Leaf proteins across wild-type, ampp2 and gnat7 Arabidopsis thaliana at seven weeks

Rosette leaves of 7-week-old short-day-grown Arabidopsis thaliana were compared among wild-type Col-0 and knockout lines for two plastid enzymes that mature the N terminus of the Rubisco large subunit (RbcL). AMPP2 is an aminopeptidase P that removes serine 2 after the initiator methionine is cleaved, and GNAT7 is a plastid N-terminal acetyltransferase that acetylates the exposed proline 3. Loss of either enzyme leaves RbcL incompletely processed, with no visible growth phenotype at three weeks.

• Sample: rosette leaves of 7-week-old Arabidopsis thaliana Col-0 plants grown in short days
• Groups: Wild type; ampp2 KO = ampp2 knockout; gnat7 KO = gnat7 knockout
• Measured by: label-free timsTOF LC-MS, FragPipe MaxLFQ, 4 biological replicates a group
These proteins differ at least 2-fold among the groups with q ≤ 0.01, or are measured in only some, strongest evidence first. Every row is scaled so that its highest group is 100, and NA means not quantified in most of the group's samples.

Gene	Description	Wild type	ampp2 KO	gnat7 KO
GASA1	Gibberellin-regulated protein 1	100	12	67
LEA7	Late embryogenesis abundant protein 7	20	25	100
LTP3	Non-specific lipid-transfer protein 3	27	27	100
RBG8	Glycine-rich RNA-binding protein 8	28	15	100
LTP4	Non-specific lipid-transfer protein 4	37	14	100
MET3	DNA (cytosine-5)-methyltransferase 3	100	73	16
At2g14610	Pathogenesis-related protein 1	25	100	91
RBG7	Glycine-rich RNA-binding protein 7	36	16	100
BG2	Glucan endo-1,3-beta-glucosidase, acidic isoform	41	86	100
At2g04520	Eukaryotic translation initiation factor 4C	63	25	100
LTI65	Low-temperature-induced 65 kDa protein	NA	23	100
ABR	ABA-response protein	35	32	100
LEA46	Late embryogenesis abundant protein 46	33	NA	100
rpl16	Large ribosomal subunit protein uL16c	100	27	39
At1g75040	Pathogenesis-related protein 5	33	52	100
At5g56590	Glucan endo-1,3-beta-glucosidase 13	100	72	29
At3g17520	Late embryogenesis abundant protein (LEA) family protein	29	28	100
FER1	Ferritin-1, chloroplastic	36	37	100
GSTF6	Glutathione S-transferase F6	41	87	100
AGP31	Non-classical arabinogalactan protein 31	NA	30	100
ATAB2	Protein TAB2 homolog, chloroplastic	100	92	41
LCYB	lycopene beta-cylcase	100	85	39
OBAP1A	Oil body-associated protein 1A	NA	39	100
GSTF7	Glutathione S-transferase F7	44	93	100
PLSP1	Chloroplast processing peptidase	100	95	41
At2g02400	NAD(P)-binding Rossmann-fold superfamily protein	100	84	49
LEA14	Probable desiccation-related protein LEA14	62	48	100

Proteins that peak in gnat7 leaves include late embryogenesis abundant proteins, lipid-transfer proteins LTP3 and LTP4, glycine-rich RNA-binding proteins, ABA-response protein, LTI65 and pathogenesis-related protein 5. These form a drought, cold and ABA stress signature, and ampp2 leaves usually sit near wild type or at intermediate levels. Several plastid proteins, including ATAB2, lycopene beta-cyclase and the processing peptidase PLSP1, fall to about 40% of their maximum in gnat7.